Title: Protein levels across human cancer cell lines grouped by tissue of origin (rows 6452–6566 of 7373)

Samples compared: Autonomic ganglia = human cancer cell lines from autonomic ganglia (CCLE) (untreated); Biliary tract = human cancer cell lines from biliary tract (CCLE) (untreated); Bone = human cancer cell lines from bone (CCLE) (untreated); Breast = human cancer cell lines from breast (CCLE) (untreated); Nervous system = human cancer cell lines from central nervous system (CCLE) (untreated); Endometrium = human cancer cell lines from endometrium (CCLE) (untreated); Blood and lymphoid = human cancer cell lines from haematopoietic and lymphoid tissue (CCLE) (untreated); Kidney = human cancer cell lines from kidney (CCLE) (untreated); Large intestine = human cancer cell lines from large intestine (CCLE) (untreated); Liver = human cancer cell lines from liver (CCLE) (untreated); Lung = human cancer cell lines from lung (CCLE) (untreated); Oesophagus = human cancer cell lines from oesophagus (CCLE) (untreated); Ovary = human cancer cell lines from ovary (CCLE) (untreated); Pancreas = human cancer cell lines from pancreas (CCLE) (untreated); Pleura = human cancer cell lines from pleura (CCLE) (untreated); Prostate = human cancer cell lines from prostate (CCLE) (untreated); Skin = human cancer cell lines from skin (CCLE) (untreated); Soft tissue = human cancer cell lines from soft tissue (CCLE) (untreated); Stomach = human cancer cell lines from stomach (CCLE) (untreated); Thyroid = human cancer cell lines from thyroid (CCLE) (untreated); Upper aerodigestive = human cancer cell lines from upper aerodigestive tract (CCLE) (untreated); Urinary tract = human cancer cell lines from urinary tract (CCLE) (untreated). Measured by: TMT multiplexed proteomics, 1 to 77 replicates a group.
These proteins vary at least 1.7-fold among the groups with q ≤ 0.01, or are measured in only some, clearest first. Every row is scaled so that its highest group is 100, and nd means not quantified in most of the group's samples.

Gene,Protein,Autonomic ganglia,Biliary tract,Bone,Breast,Nervous system,Endometrium,Blood and lymphoid,Kidney,Large intestine,Liver,Lung,Oesophagus,Ovary,Pancreas,Pleura,Prostate,Skin,Soft tissue,Stomach,Thyroid,Upper aerodigestive,Urinary tract
VMA22,Vacuolar ATPase assembly protein VMA22,88,49,71,76,78,74,65,50,58,67,65,78,70,83,57,100,84,59,47,43,98,86
HS2ST1,Heparan sulfate 2-O-sulfotransferase 1,58,74,61,79,97,96,51,67,62,91,80,58,76,84,77,61,64,100,91,70,61,77
TIMELESS,Protein timeless homolog,43,100,63,55,52,54,79,41,58,60,63,61,70,52,37,63,55,71,53,31,56,59
SMAD9,Mothers against decapentaplegic homolog 9,74,50,54,54,56,49,86,72,66,67,60,54,55,57,68,50,57,66,63,100,56,57
TBL3,Transducin beta-like protein 3,39,100,50,49,51,58,51,46,58,63,60,64,58,49,84,47,59,73,55,75,66,62
NACA,"Nascent polypeptide-associated complex subunit alpha, muscle-specific form",70,42,81,70,68,65,93,70,71,61,70,76,74,56,100,64,78,88,77,64,54,68
PIGQ,Phosphatidylinositol N-acetylglucosaminyltransferase subunit Q,nd,100,nd,94,nd,75,nd,62,77,46,69,62,nd,84,nd,nd,95,97,54,78,84,74
CUL1,Cullin-1,100,61,45,60,70,47,58,73,60,56,58,50,64,53,64,46,67,63,72,58,50,52
NIPSNAP3A,Protein NipSnap homolog 3A,72,85,64,64,58,47,38,38,45,55,49,48,54,51,57,100,32,61,32,73,52,59
MMS19,MMS19 nucleotide excision repair protein homolog,53,76,42,65,70,57,82,100,67,77,68,53,74,60,83,51,75,66,63,73,59,53
CCDC127,Coiled-coil domain-containing protein 127,49,100,61,72,63,57,48,85,54,56,71,63,63,74,82,65,60,62,56,95,67,65
CCDC106,Coiled-coil domain-containing protein 106,nd,nd,100,56,59,60,72,nd,35,nd,54,53,76,43,65,66,59,53,33,nd,nd,nd
VPS16,Vacuolar protein sorting-associated protein 16 homolog,53,68,45,74,99,62,66,93,78,72,66,62,68,71,96,52,86,83,73,100,55,70
EIF4A2,Eukaryotic initiation factor 4A-II,50,50,55,64,57,47,71,64,63,53,59,58,65,50,90,57,67,67,66,100,44,56
CYP51A1,Lanosterol 14-alpha demethylase,77,56,100,53,75,57,44,38,60,76,60,49,52,61,58,71,79,65,55,33,72,53
EIF2AK4,eIF-2-alpha kinase GCN2,57,57,61,62,75,60,72,91,68,60,66,49,68,61,99,88,92,88,76,100,56,55
MCTS1,Malignant T-cell-amplified sequence 1,93,65,68,78,71,60,100,88,81,56,76,64,69,59,79,55,74,64,75,89,59,65
ZC3H7B,Zinc finger CCCH domain-containing protein 7B,54,79,64,66,80,61,74,97,56,70,63,57,69,69,88,55,80,78,61,100,59,65
MID2,Probable E3 ubiquitin-protein ligase MID2,42,nd,31,55,nd,nd,nd,72,69,55,76,69,48,nd,97,nd,nd,67,39,nd,73,100
CDR2,Cerebellar degeneration-related protein 2,79,89,59,54,63,64,51,100,55,60,54,41,52,61,62,49,40,58,54,55,57,62
NXT2,NTF2-related export protein 2,62,41,81,60,55,75,56,43,45,60,66,80,58,53,32,79,51,100,48,46,64,61
CRNKL1,Crooked neck-like protein 1,50,100,52,51,61,51,42,41,52,61,53,56,47,53,51,46,43,53,53,60,66,51
KIF20A,Kinesin-like protein KIF20A,90,76,99,83,77,100,63,45,56,90,72,97,72,63,40,63,63,70,54,68,75,69
ATP6V1B1,"V-type proton ATPase subunit B, kidney isoform",73,76,69,62,68,61,67,58,57,54,62,53,54,53,56,95,100,73,55,68,62,54
DCTN1,Dynactin subunit 1,71,82,58,72,81,59,71,100,61,68,69,53,63,58,92,60,75,74,63,95,55,65
IFT80,Intraflagellar transport protein 80 homolog,nd,nd,50,nd,nd,61,35,66,nd,nd,nd,nd,58,nd,56,53,nd,49,nd,100,nd,nd
PHIP,PH-interacting protein,58,51,65,63,68,100,53,49,56,62,64,74,79,61,42,61,56,58,54,65,78,65
PCTP,Phosphatidylcholine transfer protein,58,85,40,59,52,67,90,100,77,65,51,62,61,62,70,51,68,61,65,69,52,50
WASHC2C,WASH complex subunit 2C,75,40,50,59,63,58,89,71,69,53,61,62,46,60,100,44,64,54,73,51,36,95
UBE2J2,Ubiquitin-conjugating enzyme E2 J2,100,62,77,50,69,55,61,50,39,73,60,56,69,54,41,54,63,70,55,47,69,62
NEB,Nebulin,nd,100,nd,60,39,59,57,65,75,65,nd,nd,nd,77,59,65,67,nd,64,46,nd,40
TNRC6B,Trinucleotide repeat-containing gene 6B protein,46,48,89,65,58,62,100,65,73,65,67,80,68,63,45,70,82,71,79,57,62,70
WDFY3,WD repeat and FYVE domain-containing protein 3,87,nd,46,55,70,52,41,83,51,48,55,48,54,63,65,58,52,53,54,100,49,53
ZNF623,Zinc finger protein 623,nd,nd,57,nd,38,50,100,nd,nd,nd,nd,nd,74,nd,nd,62,nd,65,nd,32,69,nd
SIRT3,"NAD-dependent protein deacetylase sirtuin-3, mitochondrial",72,75,62,54,44,75,48,51,64,64,60,69,57,70,71,92,53,100,65,54,68,43
CLUH,Clustered mitochondria protein homolog,31,68,41,60,52,44,66,68,67,66,58,66,52,45,100,43,67,73,59,65,46,56
GOLPH3,Golgi phosphoprotein 3,69,100,67,87,83,83,52,83,67,73,80,63,61,81,72,66,60,76,68,75,63,69
PLD1,Phospholipase D1,34,83,40,49,71,46,36,51,58,71,57,68,48,53,71,33,76,50,63,100,96,49
TMEM67,Meckelin,nd,nd,70,83,nd,nd,nd,98,41,nd,80,53,62,66,nd,36,59,nd,72,93,100,nd
BUB1,Mitotic checkpoint serine/threonine-protein kinase BUB1,64,43,94,73,70,66,100,48,70,61,70,80,74,64,39,62,74,61,47,45,50,74
UBA3,NEDD8-activating enzyme E1 catalytic subunit,63,71,59,70,66,70,92,69,69,70,75,58,67,68,89,74,81,71,73,100,49,76
NUDT18,8-oxo-dGDP phosphatase NUDT18,nd,nd,41,93,nd,nd,nd,100,nd,nd,nd,nd,nd,nd,nd,nd,nd,65,nd,nd,82,nd
NSMAF,Protein FAN,44,nd,88,61,68,56,100,92,69,63,68,77,59,56,100,50,77,83,62,98,56,58
USO1,General vesicular transport factor p115,40,47,51,70,58,58,59,89,65,65,64,50,71,63,82,57,63,62,72,100,51,52
TRA2B,Transformer-2 protein homolog beta,73,54,100,69,61,79,78,50,59,65,71,75,73,62,51,76,63,63,58,54,81,68
ELP6,Elongator complex protein 6,49,41,59,75,68,57,100,91,84,64,71,69,76,55,93,54,67,97,82,84,57,61
MRPL30,Large ribosomal subunit protein uL30m,100,43,49,50,32,49,50,37,52,44,53,52,44,51,67,53,50,45,41,32,52,50
HEXA,Beta-hexosaminidase subunit alpha,58,100,59,54,82,69,41,56,54,53,63,49,47,73,48,45,97,51,65,67,54,54
VMA21,Vacuolar ATPase assembly integral membrane protein VMA21,83,79,84,76,100,59,56,76,65,78,76,68,76,71,89,35,73,74,61,84,76,75
KCTD20,BTB/POZ domain-containing protein KCTD20,62,nd,75,nd,76,45,100,55,66,71,nd,nd,62,58,86,nd,83,86,51,62,nd,nd
PHF14,PHD finger protein 14,63,99,80,71,56,85,70,61,68,79,74,100,76,79,63,77,81,71,76,66,91,75
GLMN,Glomulin,31,45,71,73,64,59,89,57,63,64,67,68,68,62,68,55,64,83,58,100,55,63
LGR4,Leucine-rich repeat-containing G-protein coupled receptor 4,nd,nd,78,58,nd,nd,nd,nd,nd,nd,52,77,100,nd,nd,nd,nd,83,76,nd,91,nd
CANX,Calnexin,51,84,89,82,100,90,62,84,67,77,75,82,84,83,83,53,74,77,73,58,80,79
SLC7A1,High affinity cationic amino acid transporter 1,41,65,81,66,63,81,48,62,68,53,67,81,65,68,85,46,77,73,100,71,88,89
RIF1,Telomere-associated protein RIF1,66,100,88,51,55,69,60,54,55,62,67,93,65,63,47,54,54,66,48,47,75,70
ENGASE,Cytosolic endo-beta-N-acetylglucosaminidase,nd,57,36,56,57,59,53,81,78,66,59,47,49,59,92,54,52,66,55,100,62,49
ZNF579,Zinc finger protein 579,56,33,100,61,63,65,63,61,53,77,63,69,77,62,56,78,55,78,56,70,68,66
RNF10,E3 ubiquitin-protein ligase RNF10,100,nd,56,59,66,53,95,87,68,76,58,49,52,48,97,50,60,41,86,44,55,54
CWF19L2,CWF19-like protein 2,55,48,99,73,73,85,91,57,78,79,77,100,80,75,67,97,67,68,75,62,74,90
EIF3A,Eukaryotic translation initiation factor 3 subunit A,67,86,52,74,88,65,91,100,77,80,79,80,77,78,92,64,85,95,85,97,83,78
MBTPS1,Membrane-bound transcription factor site-1 protease,72,nd,66,91,87,63,54,70,74,69,84,63,70,96,100,78,69,86,81,71,98,69
HLCS,Biotin--protein ligase,45,65,42,63,66,68,61,55,72,58,65,55,61,63,49,100,66,52,81,88,47,59
PIGO,"GPI ethanolamine phosphate transferase 3, catalytic subunit",47,nd,67,79,79,61,44,68,79,63,66,74,75,75,100,65,60,54,58,79,89,71
TRNT1,"CCA tRNA nucleotidyltransferase 1, mitochondrial",49,100,61,71,62,65,78,55,77,70,60,67,75,64,64,81,64,74,75,89,49,66
EEF1E1,Eukaryotic translation elongation factor 1 epsilon-1,80,84,70,73,55,79,82,73,68,81,73,75,71,58,48,64,67,59,71,100,60,64
TYK2,Non-receptor tyrosine-protein kinase TYK2,nd,38,48,63,74,45,64,99,54,64,50,49,57,48,81,49,50,56,61,100,76,51
FNTA,Protein farnesyltransferase/geranylgeranyltransferase type-1 subunit alpha,70,58,79,72,62,60,100,63,73,67,73,62,56,57,67,72,89,85,65,66,51,70
PSMG3,Proteasome assembly chaperone 3,98,58,79,72,73,75,100,95,91,69,92,75,69,54,52,79,99,86,82,95,42,75
LRRC14,Leucine-rich repeat-containing protein 14,54,42,57,49,46,42,53,61,46,50,53,35,75,56,100,44,57,58,52,49,45,48
TNPO1,Transportin-1,54,44,59,61,69,53,69,64,64,67,67,55,68,63,100,54,66,69,61,83,51,59
UGGT1,UDP-glucose:glycoprotein glucosyltransferase 1,54,86,62,69,100,70,45,71,72,90,71,61,81,88,84,50,77,97,77,93,91,66
SEC24C,Protein transport protein Sec24C,58,99,45,87,83,64,75,100,83,83,78,67,80,86,90,88,70,70,91,90,61,77
MAP3K11,Mitogen-activated protein kinase kinase kinase 11,nd,nd,68,76,nd,nd,nd,82,68,91,66,78,67,nd,nd,100,98,48,77,81,83,78
IARS1,"Isoleucine--tRNA ligase, cytoplasmic",47,55,51,73,66,56,84,94,78,84,68,62,67,61,84,54,67,67,76,100,64,62
TRAF3,TNF receptor-associated factor 3,42,nd,59,53,53,55,71,48,61,45,55,50,57,49,73,52,57,55,51,100,59,57
RAB44,Ras-related protein Rab-44,76,nd,47,nd,56,51,100,nd,nd,nd,nd,nd,nd,nd,65,66,nd,39,nd,nd,nd,nd
LIG4,DNA ligase 4,75,100,47,67,93,55,71,79,65,67,71,73,93,74,88,54,92,57,70,74,82,90
BRD2,Bromodomain-containing protein 2,98,68,92,68,70,86,73,54,72,74,79,100,81,77,66,82,77,61,66,56,90,93
TPMT,Thiopurine S-methyltransferase,80,56,53,78,83,73,94,86,91,69,73,57,66,62,84,77,100,46,77,76,53,51
GPKOW,G-patch domain and KOW motifs-containing protein,88,45,100,71,60,97,96,64,72,83,78,93,79,82,43,79,68,58,77,58,78,91
IQCN,IQ domain-containing protein N,91,nd,nd,nd,100,nd,nd,nd,nd,nd,91,57,nd,nd,75,63,nd,nd,100,45,nd,83
TBC1D7,TBC1 domain family member 7,nd,nd,45,56,nd,51,nd,56,51,48,46,nd,47,nd,49,nd,100,62,nd,nd,nd,nd
POLR1G,DNA-directed RNA polymerase I subunit RPA34,96,44,84,61,47,72,100,62,81,72,73,76,59,66,43,86,68,86,68,62,76,70
ACAA1,"3-ketoacyl-CoA thiolase, peroxisomal",36,100,55,87,75,75,69,49,79,79,66,81,62,94,51,80,74,47,77,53,88,62
LHPP,Phospholysine phosphohistidine inorganic pyrophosphate phosphatase,93,67,56,100,60,65,94,61,77,67,65,64,70,80,74,54,43,48,75,45,56,54
PATZ1,"POZ-, AT hook-, and zinc finger-containing protein 1",80,61,100,64,51,76,71,47,55,86,62,69,65,56,41,65,59,70,61,63,67,68
SLC35F2,Solute carrier family 35 member F2,nd,100,91,62,nd,nd,nd,82,64,33,94,80,nd,67,nd,nd,51,57,69,nd,51,92
RPS8,Small ribosomal subunit protein eS8,45,69,71,69,78,59,85,98,76,72,70,63,70,73,95,59,79,79,83,100,80,62
TMEM179B,Transmembrane protein 179B,nd,51,74,80,99,63,48,94,79,81,70,64,65,76,66,100,83,56,75,57,73,86
ZSWIM8,Zinc finger SWIM domain-containing protein 8,nd,41,47,60,64,42,51,62,50,46,49,56,39,50,100,49,56,49,50,32,49,43
RPL10A,Large ribosomal subunit protein uL1,48,74,42,64,68,48,63,74,64,61,63,54,68,71,90,53,69,83,78,100,74,58
PYCR3,Pyrroline-5-carboxylate reductase 3,69,44,40,84,51,66,94,89,70,64,65,72,94,60,100,75,69,65,79,77,63,61
TRIM56,E3 ubiquitin-protein ligase TRIM56,57,100,73,61,83,44,63,68,70,63,65,73,61,69,58,55,62,54,68,85,80,74
UBE2E2,Ubiquitin-conjugating enzyme E2 E2,75,45,57,62,49,72,95,56,66,58,70,55,89,70,100,79,71,54,52,72,42,49
IPO4,Importin-4,62,100,73,86,63,64,93,68,79,78,73,63,68,56,77,56,77,80,80,100,59,50
ARCN1,Coatomer subunit delta,58,64,58,73,76,59,66,95,71,71,68,55,73,68,96,78,70,73,70,100,52,55
SCYL1,N-terminal kinase-like protein,50,41,43,71,59,47,60,63,55,53,51,46,58,53,81,72,57,50,63,100,51,41
ACTR5,Actin-related protein 5,83,57,100,68,65,81,70,63,76,74,70,88,63,74,58,68,61,64,73,62,85,75
SPRYD3,SPRY domain-containing protein 3,52,44,67,60,59,50,100,55,72,52,65,67,59,54,54,58,67,49,69,46,67,60
TCF7L2,Transcription factor 7-like 2,74,50,95,63,54,61,46,44,100,73,58,70,74,79,41,82,66,79,88,53,67,63
NUDT14,Uridine diphosphate glucose pyrophosphatase NUDT14,49,nd,98,77,53,74,68,53,74,nd,72,77,56,71,96,95,56,79,100,60,59,68
BRMS1,Breast cancer metastasis-suppressor 1,48,55,65,67,57,69,63,59,65,61,59,76,59,68,54,42,54,53,58,45,100,71
METTL5,rRNA N(6)-adenosine-methyltransferase METTL5,76,71,80,62,67,77,84,83,72,69,66,58,58,52,100,60,68,81,77,77,39,49
ARID5A,AT-rich interactive domain-containing protein 5A,52,100,nd,nd,nd,nd,nd,nd,nd,nd,nd,nd,nd,nd,48,nd,nd,nd,nd,nd,nd,nd
MTOR,Serine/threonine-protein kinase mTOR,45,75,58,80,81,53,65,75,69,76,69,64,69,71,96,59,79,68,83,100,62,62
PABPC4,Polyadenylate-binding protein 4,100,53,86,73,66,69,87,62,68,75,75,74,75,69,76,76,72,77,66,66,68,65
COG8,Conserved oligomeric Golgi complex subunit 8,65,55,56,90,76,71,70,100,88,80,77,72,67,86,95,71,80,76,97,92,79,66
ZNF800,Zinc finger protein 800,45,100,51,55,89,56,60,73,57,54,59,55,60,60,58,80,88,46,63,54,69,61
PTPA,Serine/threonine-protein phosphatase 2A activator,61,45,41,81,50,46,68,65,67,52,49,45,42,54,100,41,54,60,70,89,41,41
YBX3,Y-box-binding protein 3,38,50,74,72,49,67,87,89,66,60,64,82,63,70,68,100,64,75,78,67,82,72
ILF2,Interleukin enhancer-binding factor 2,58,100,71,63,75,77,56,54,67,78,70,72,64,68,72,72,58,89,67,68,72,68
TSN,Translin,68,100,68,70,65,68,86,88,78,64,69,55,74,69,99,47,78,86,79,84,53,52
EHBP1,EH domain-binding protein 1,73,84,72,60,83,53,61,74,67,85,71,77,61,75,100,70,91,66,79,65,60,67
HSD17B4,Peroxisomal multifunctional enzyme type 2,84,99,79,73,67,76,44,55,76,79,70,65,90,78,63,94,55,61,65,57,90,100